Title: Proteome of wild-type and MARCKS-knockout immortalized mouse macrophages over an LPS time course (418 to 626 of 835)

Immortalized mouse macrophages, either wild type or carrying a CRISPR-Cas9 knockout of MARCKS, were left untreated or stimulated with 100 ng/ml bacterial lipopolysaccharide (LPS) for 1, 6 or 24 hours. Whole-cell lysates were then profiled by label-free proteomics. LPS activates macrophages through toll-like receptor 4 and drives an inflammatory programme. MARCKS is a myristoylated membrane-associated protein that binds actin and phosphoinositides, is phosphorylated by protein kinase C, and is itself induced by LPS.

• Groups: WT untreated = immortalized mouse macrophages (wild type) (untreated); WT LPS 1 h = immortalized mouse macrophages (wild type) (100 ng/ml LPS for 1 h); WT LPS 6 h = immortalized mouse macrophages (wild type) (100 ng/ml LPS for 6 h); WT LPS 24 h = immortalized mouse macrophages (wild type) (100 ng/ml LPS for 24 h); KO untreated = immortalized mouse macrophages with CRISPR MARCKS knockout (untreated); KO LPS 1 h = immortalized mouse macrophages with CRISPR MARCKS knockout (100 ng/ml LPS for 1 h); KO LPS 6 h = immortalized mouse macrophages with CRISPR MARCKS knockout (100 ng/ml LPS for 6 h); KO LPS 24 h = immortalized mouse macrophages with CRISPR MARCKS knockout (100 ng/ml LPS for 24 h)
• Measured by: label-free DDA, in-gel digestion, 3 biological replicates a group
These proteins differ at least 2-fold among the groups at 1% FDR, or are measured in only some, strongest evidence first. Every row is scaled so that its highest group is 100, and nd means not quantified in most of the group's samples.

Symbol,Protein,WT untreated,WT LPS 1 h,WT LPS 6 h,WT LPS 24 h,KO untreated,KO LPS 1 h,KO LPS 6 h,KO LPS 24 h
Med22,Mediator of RNA polymerase II transcription subunit 22,49,16,83,87,25,22,100,74
Ikzf1,DNA-binding protein Ikaros,42,38,94,74,23,30,100,96
Rpl19,Large ribosomal subunit protein eL19,55,59,100,77,45,50,82,74
Pilra,Paired immunoglobulin-like type 2 receptor alpha,16,19,43,100,21,22,39,98
Hirip3,HIRA-interacting protein 3,30,28,81,40,20,25,46,100
Sphk2,Sphingosine kinase 2,77,76,21,39,100,98,43,53
Lman2l,VIP36-like protein,92,100,42,32,93,100,39,38
Rplp1,Large ribosomal subunit protein P1,57,37,85,100,44,59,98,72
Nufip1,FMR1-interacting protein NUFIP1,24,55,89,74,39,33,100,67
Naa20,N-alpha-acetyltransferase 20,35,39,80,100,34,47,74,86
Ifrd1,Interferon-related developmental regulator 1,49,44,66,91,51,48,71,100
Hs1bp3,HCLS1-binding protein 3,76,85,47,54,100,89,54,59
Skp2,S-phase kinase-associated protein 2,31,nd,96,67,nd,18,87,100
Gpam,"Glycerol-3-phosphate acyltransferase 1, mitochondrial",68,73,31,35,90,100,31,48
Selenos,Selenoprotein S,33,22,28,80,25,27,71,100
Dhx58,ATP-dependent RNA helicase DHX58,nd,nd,17,25,nd,nd,56,100
Cux1,Homeobox protein cut-like 1,78,100,46,31,85,78,51,53
Tpd52,Tumor protein D52,60,30,98,82,70,89,100,76
Rpl13,Large ribosomal subunit protein eL13,64,69,100,87,49,57,87,81
Kif3b,Kinesin-like protein KIF3B,57,83,72,44,100,78,58,16
Slc38a2,Sodium-coupled neutral amino acid symporter 2,41,47,85,100,38,36,84,86
Ttpal,Alpha-tocopherol transfer protein-like,29,50,72,98,55,40,89,100
Inpp5d,"Phosphatidylinositol 3,4,5-trisphosphate 5-phosphatase 1",87,90,54,48,100,95,63,49
Sae1,SUMO-activating enzyme subunit 1,95,75,35,39,100,48,41,42
Pfkm,"ATP-dependent 6-phosphofructokinase, muscle type",75,100,30,43,95,88,30,41
Cks2,Cyclin-dependent kinases regulatory subunit 2,17,26,77,52,15,18,100,48
Nckipsd,NCK-interacting protein with SH3 domain,67,48,25,19,75,100,53,21
Kansl2,KAT8 regulatory NSL complex subunit 2,25,71,100,88,44,66,77,74
Isg20l2,Interferon-stimulated 20 kDa exonuclease-like 2,60,29,100,92,26,32,73,81
Ptrhd1,Putative peptidyl-tRNA hydrolase PTRHD1,nd,nd,78,28,72,18,100,84
Ankrd52,Serine/threonine-protein phosphatase 6 regulatory ankyrin repeat subunit C,100,96,38,62,94,90,38,48
Rps6ka4,Ribosomal protein S6 kinase alpha-4,45,47,73,100,41,51,76,91
Nt5c2,Cytosolic purine 5'-nucleotidase,79,77,67,55,100,56,44,41
Ddx24,ATP-dependent RNA helicase DDX24,47,51,75,78,51,55,71,100
Pdcd5,Programmed cell death protein 5,54,36,100,95,46,59,96,77
Polr1d,DNA-directed RNA polymerases I and III subunit RPAC2,28,66,100,86,35,29,93,81
Sharpin,Sharpin,33,nd,64,60,54,43,91,100
Wdr73,Integrator complex assembly factor WDR73,52,47,100,76,49,20,68,68
Rps23,Small ribosomal subunit protein uS12,58,48,100,75,43,47,68,78
Fcer1g,High affinity immunoglobulin epsilon receptor subunit gamma,50,40,85,100,56,67,73,93
Cd63,CD63 antigen,40,37,100,71,72,76,95,89
Raf1,RAF proto-oncogene serine/threonine-protein kinase,77,100,39,44,91,82,33,38
Ppa2,"Inorganic pyrophosphatase 2, mitochondrial",73,91,85,21,100,73,83,55
Actr8,Actin-related protein 8,21,20,43,100,20,31,61,33
Frmd4a,FERM domain-containing protein 4A,38,71,60,100,35,33,19,89
Ncoa3,Nuclear receptor coactivator 3,41,100,42,62,59,87,20,30
Bphl,Serine hydrolase BPHL,89,82,45,55,100,84,58,47
Ppt1,Palmitoyl-protein thioesterase 1,64,66,50,21,100,83,62,38
Ptcd2,"Pentatricopeptide repeat-containing protein 2, mitochondrial",88,100,16,20,73,62,40,23
Znrd2,Protein ZNRD2,43,46,100,91,34,46,93,86
Fcgr2,Low affinity immunoglobulin gamma Fc region receptor II,53,58,75,100,57,60,44,68
Rbfox2,RNA binding protein fox-1 homolog 2,30,90,95,98,57,86,88,100
Nagk,N-acetyl-D-glucosamine kinase,49,43,30,38,75,100,38,33
Fabp3,"Fatty acid-binding protein, heart",100,86,79,74,63,57,38,41
Vdac3,Non-selective voltage-gated ion channel VDAC3,95,95,43,43,100,94,35,51
Aoc2,Amine oxidase [copper-containing] 2,78,100,nd,18,97,86,nd,nd
Chd1,Chromodomain-helicase-DNA-binding protein 1,41,27,100,90,28,41,73,74
Ift22,Intraflagellar transport protein 22 homolog,55,26,56,100,23,19,53,71
Tox4,TOX high mobility group box family member 4,34,65,100,86,63,41,92,98
Arl1,ADP-ribosylation factor-like protein 1,85,92,37,45,100,92,35,46
Atg5,Autophagy protein 5,100,96,47,51,99,87,56,50
Atrx,Transcriptional regulator ATRX,90,70,62,40,100,75,50,31
Ftsj3,pre-rRNA 2'-O-ribose RNA methyltransferase FTSJ3,63,66,89,86,48,57,78,100
Acaa2,"3-ketoacyl-CoA thiolase, mitochondrial",100,93,65,49,100,93,66,51
Arsb,Arylsulfatase B,100,56,67,28,29,31,71,19
Wac,WW domain-containing adapter protein with coiled-coil,93,100,66,59,51,53,19,61
Abcg2,Broad substrate specificity ATP-binding cassette transporter ABCG2,77,100,50,48,96,100,47,47
Rex1bd,Required for excision 1-B domain-containing protein,83,100,63,50,89,68,62,39
Cdc20,Cell division cycle protein 20 homolog,37,60,63,92,26,61,87,100
Clec4a,C-type lectin domain family 4 member A,37,nd,47,72,35,45,60,100
Rps24,Small ribosomal subunit protein eS24,62,57,100,89,53,49,100,84
Actn1,Alpha-actinin-1,92,100,45,57,97,95,54,63
Polr1f,DNA-directed RNA polymerase I subunit RPA43,92,100,41,48,83,69,45,50
Tssc4,U5 small nuclear ribonucleoprotein TSSC4,22,19,100,28,18,25,96,27
Wipf1,WAS/WASL-interacting protein family member 1,80,100,58,40,79,99,53,50
Nfkb2,Nuclear factor NF-kappa-B p100 subunit,38,54,100,94,39,59,83,99
Naa40,N-alpha-acetyltransferase 40,66,46,96,94,41,49,100,91
Ccdc51,Mitochondrial potassium channel,83,98,57,52,92,100,47,45
Nmi,N-myc-interactor,22,28,49,57,34,27,65,100
Mettl26,Methyltransferase-like 26,100,56,22,44,72,58,52,37
S100a10,Protein S100-A10,85,73,33,33,78,100,52,43
Pfdn5,Prefoldin subunit 5,67,37,98,100,57,51,83,81
Pnpo,Pyridoxine-5'-phosphate oxidase,83,84,40,36,100,77,38,33
Pdcd2,Programmed cell death protein 2,75,47,94,100,45,51,88,100
Cope,Coatomer subunit epsilon,63,100,35,54,83,90,40,41
Jup,Junction plakoglobin,28,57,78,24,100,81,30,31
Hsd17b11,Estradiol 17-beta-dehydrogenase 11,90,94,55,52,89,100,58,48
Flna,Filamin-A,81,96,52,68,92,100,48,96
Plcb2,"1-phosphatidylinositol 4,5-bisphosphate phosphodiesterase beta-2",42,61,23,33,77,100,37,52
Saraf,Store-operated calcium entry-associated regulatory factor,64,58,37,38,100,64,36,36
Foxp1,Forkhead box protein P1,52,37,84,100,32,31,65,100
Pisd,"Phosphatidylserine decarboxylase proenzyme, mitochondrial",36,40,100,88,63,53,95,92
Dr1,Protein Dr1,31,19,100,74,19,65,78,63
Dennd4c,DENN domain-containing protein 4C,78,69,27,36,95,100,43,43
Ubl4a,Ubiquitin-like protein 4A,36,57,82,98,48,48,100,74
Hmmr,Hyaluronan mediated motility receptor,47,97,42,45,76,100,24,37
P4ha2,Prolyl 4-hydroxylase subunit alpha-2,87,100,43,54,86,98,53,58
Knl1,Outer kinetochore KNL1 complex subunit KNL1,75,89,38,38,85,100,28,30
Cybb,NADPH oxidase 2,47,45,66,81,66,81,89,100
Eipr1,EARP and GARP complex-interacting protein 1,71,82,74,48,75,88,19,100
Cebpd,CCAAT/enhancer-binding protein delta,nd,nd,87,32,nd,nd,100,88
Vasp,Vasodilator-stimulated phosphoprotein,47,68,60,100,61,58,54,97
Gnl3l,Guanine nucleotide-binding protein-like 3-like protein,44,57,89,86,41,43,83,100
Nudt16,U8 snoRNA-decapping enzyme,83,42,34,26,92,100,74,53
Wapl,Wings apart-like protein homolog,34,63,98,100,30,69,56,96
Clns1a,Methylosome subunit pICln,43,41,95,100,99,39,91,99
Rnf213,E3 ubiquitin-protein ligase RNF213,54,54,52,78,64,49,66,100
Uck2,Uridine-cytidine kinase 2,65,52,80,96,41,55,84,100
Ifit1,Antiviral innate immune response effector IFIT1,78,92,51,45,97,100,73,51
Ctcf,Transcriptional repressor CTCF,38,57,89,100,22,34,85,84
Csad,Cysteine sulfinic acid decarboxylase,93,41,28,35,100,94,80,nd
Bud13,BUD13 homolog,64,78,100,87,56,50,85,73
Sdhaf2,"Succinate dehydrogenase assembly factor 2, mitochondrial",23,27,38,100,28,nd,61,49
Pald1,Paladin,96,100,67,49,100,89,64,44
Xrcc4,DNA repair protein XRCC4,79,100,56,46,86,78,66,54
Rbm25,RNA-binding protein 25,84,79,48,48,100,86,52,47
Alcam,CD166 antigen,88,98,52,48,92,100,52,42
Sdhd,"Succinate dehydrogenase [ubiquinone] cytochrome b small subunit, mitochondrial",97,84,35,52,100,88,56,66
Serpinb8,Serpin B8,80,73,39,59,93,100,33,58
Sash1,SAM and SH3 domain-containing protein 1,21,26,100,25,27,22,45,39
Nipsnap1,Protein NipSnap homolog 1,100,nd,87,68,28,23,85,nd
Sin3a,Paired amphipathic helix protein Sin3a,68,100,48,42,72,82,46,51
Repin1,DNA-binding protein REPIN1,26,68,80,71,50,66,71,100
Setd1a,Histone-lysine N-methyltransferase SETD1A,39,58,80,100,30,59,75,93
Ak6,Adenylate kinase isoenzyme 6,64,44,90,99,48,51,84,100
Dhdh,"Trans-1,2-dihydrobenzene-1,2-diol dehydrogenase",88,77,31,50,100,89,57,43
Pcca,"Propionyl-CoA carboxylase alpha chain, mitochondrial",96,99,42,54,89,100,67,46
Ccdc43,Coiled-coil domain-containing protein 43,38,28,100,94,76,21,29,80
Rbm19,Probable RNA-binding protein 19,51,60,72,87,46,54,75,100
Tnfaip2,Tumor necrosis factor alpha-induced protein 2,44,46,96,69,47,63,100,66
Atp1a3,Sodium/potassium-transporting ATPase subunit alpha-3,94,100,38,36,71,90,47,38
Med11,Mediator of RNA polymerase II transcription subunit 11,36,42,66,98,28,46,100,78
Soat1,Sterol O-acyltransferase 1,87,78,41,57,100,82,66,67
Hsdl2,Hydroxysteroid dehydrogenase-like protein 2,100,91,36,42,84,84,43,46
Oas2,2'-5'-oligoadenylate synthase 2,nd,nd,26,100,nd,nd,49,90
Ahcyl2,Putative adenosylhomocysteinase 3,87,100,45,49,100,84,49,52
Nfatc2,"Nuclear factor of activated T-cells, cytoplasmic 2",100,98,62,43,95,90,42,46
Dkc1,H/ACA ribonucleoprotein complex subunit DKC1,73,78,46,55,100,96,57,66
Htra2,"Serine protease HTRA2, mitochondrial",100,92,49,53,98,91,63,69
Gna12,Guanine nucleotide-binding protein subunit alpha-12,90,78,35,29,100,64,49,46
Thbs1,Thrombospondin-1,70,100,29,32,96,99,24,22
Pip4k2a,Phosphatidylinositol 5-phosphate 4-kinase type-2 alpha,83,86,59,50,100,98,72,51
Sgpl1,Sphingosine-1-phosphate lyase 1,80,94,49,52,100,96,47,56
Ebna1bp2,Probable rRNA-processing protein EBP2,56,70,100,83,47,58,81,90
Acsl1,Long-chain-fatty-acid--CoA ligase 1,41,46,38,79,45,44,43,100
Decr2,"Peroxisomal 2,4-dienoyl-CoA reductase [(3E)-enoyl-CoA-producing]",89,61,34,49,100,70,43,41
Slc7a5,Large neutral amino acids transporter small subunit 1,49,68,71,100,50,44,60,93
Slc27a1,Long-chain fatty acid transport protein 1,66,61,34,57,90,100,54,56
Prc1,Protein regulator of cytokinesis 1,86,100,56,69,88,94,53,33
Rps29,Small ribosomal subunit protein uS14,59,43,92,92,39,70,100,68
Mapkapk2,MAP kinase-activated protein kinase 2,59,40,87,82,45,53,100,87
Rab24,Ras-related protein Rab-24,85,94,49,51,100,99,48,61
Polr2j,DNA-directed RNA polymerase II subunit RPB11,63,30,79,82,nd,nd,100,69
Pi4k2a,Phosphatidylinositol 4-kinase type 2-alpha,87,84,41,48,100,85,54,70
Ddx50,ATP-dependent RNA helicase DDX50,33,75,80,72,24,32,80,100
Isoc2a,Isochorismatase domain-containing protein 2A,100,68,46,56,91,97,65,56
Maoa,Amine oxidase [flavin-containing] A,80,100,50,39,94,88,39,53
Chmp5,Charged multivesicular body protein 5,95,32,75,100,93,78,85,87
Osbpl11,Oxysterol-binding protein-related protein 11,82,78,47,40,100,89,55,48
Rrp8,Ribosomal RNA-processing protein 8,55,28,74,95,43,58,100,93
Mrps14,Small ribosomal subunit protein uS14m,59,99,78,53,75,46,100,24
Cds2,Phosphatidate cytidylyltransferase 2,100,59,33,51,67,98,47,53
Plxnb2,Plexin-B2,100,86,56,48,85,85,60,58
Galns,N-acetylgalactosamine-6-sulfatase,100,93,30,30,73,83,52,37
Ppp4r2,Serine/threonine-protein phosphatase 4 regulatory subunit 2,43,69,100,82,45,43,86,90
Nufip2,FMR1-interacting protein NUFIP2,46,56,100,98,45,37,77,98
Cdv3,Protein CDV3,46,47,100,80,50,49,86,90
Crcp,DNA-directed RNA polymerase III subunit RPC9,58,31,71,100,40,51,82,66
Rabl6,Rab-like protein 6,86,61,32,34,100,76,37,55
Morf4l2,Mortality factor 4-like protein 2,47,57,100,93,44,41,79,97
Tsr3,18S rRNA aminocarboxypropyltransferase,78,33,89,100,41,26,88,60
Stx4,Syntaxin-4,79,91,56,42,100,65,48,44
Aip,AH receptor-interacting protein,47,55,96,80,62,63,93,100
Prpsap1,Phosphoribosyl pyrophosphate synthase-associated protein 1,52,46,73,93,58,53,74,100
Samsn1,SAM domain-containing protein SAMSN-1,47,38,93,78,49,27,100,84
Naxe,NAD(P)H-hydrate epimerase,58,100,31,29,58,67,47,28
Srrm1,Serine/arginine repetitive matrix protein 1,54,58,100,83,48,57,91,76
Ankle2,Ankyrin repeat and LEM domain-containing protein 2,44,53,100,90,39,56,77,91
Bid,BH3-interacting domain death agonist,55,41,76,65,51,61,100,61
Vps39,Vam6/Vps39-like protein,78,83,36,49,100,82,58,46
Gfer,FAD-linked sulfhydryl oxidase ALR,69,96,52,45,86,100,46,45
Dok2,Docking protein 2,75,98,88,49,100,93,91,51
Mrpl14,Large ribosomal subunit protein uL14m,75,86,56,49,84,100,53,42
Adh5,Alcohol dehydrogenase class-3,95,96,57,50,100,92,44,52
Sacm1l,Phosphatidylinositol-3-phosphatase SAC1,64,84,35,52,100,74,49,49
Iqgap2,Ras GTPase-activating-like protein IQGAP2,100,83,76,46,93,86,86,54
Chchd2,Coiled-coil-helix-coiled-coil-helix domain-containing protein 2,45,38,75,100,32,48,58,65
Tp53rkb,EKC/KEOPS complex subunit Tp53rkb,98,82,36,45,100,94,46,38
Rab32,Ras-related protein Rab-32,91,100,43,57,87,80,42,61
Ninj1,Ninjurin-1,86,45,36,50,100,83,47,52
Echs1,"Enoyl-CoA hydratase, mitochondrial",71,90,46,52,100,81,60,63
Rbm27,RNA-binding protein 27,59,60,100,85,55,48,89,88
Dusp12,Dual specificity protein phosphatase 12,81,73,85,93,55,37,61,100
Chaf1b,Chromatin assembly factor 1 subunit B,38,71,81,100,25,39,59,78
Arpp19,cAMP-regulated phosphoprotein 19,38,nd,100,84,nd,35,61,33
Aifm2,Ferroptosis suppressor protein 1,86,100,55,65,95,98,47,63
Ciao2b,Cytosolic iron-sulfur assembly component 2B,86,37,61,79,48,41,100,89
Tmsb10,Thymosin beta-10,30,34,100,87,31,55,29,65
Stmn1,Stathmin,70,57,87,80,49,55,100,59
Pomp,Proteasome maturation protein,51,29,73,76,51,39,100,79
Eif2ak2,"Interferon-induced, double-stranded RNA-activated protein kinase",57,48,71,78,51,50,76,100
Card9,Caspase recruitment domain-containing protein 9,92,95,50,43,85,100,43,55
Wdr74,WD repeat-containing protein 74,93,100,54,62,90,82,45,67
Timm8a1,Mitochondrial import inner membrane translocase subunit Tim8 A,50,27,100,96,47,52,71,85
Hgsnat,Heparan-alpha-glucosaminide N-acetyltransferase,61,72,51,47,100,90,54,43
Arhgef39,Rho guanine nucleotide exchange factor 39,56,43,80,71,44,33,100,86
Otulinl,Inactive ubiquitin thioesterase OTULINL,79,85,42,40,100,97,62,56
Tbc1d22a,TBC1 domain family member 22A,77,78,55,46,100,89,60,54
Nfkb1,Nuclear factor NF-kappa-B p105 subunit,57,39,79,100,39,48,86,94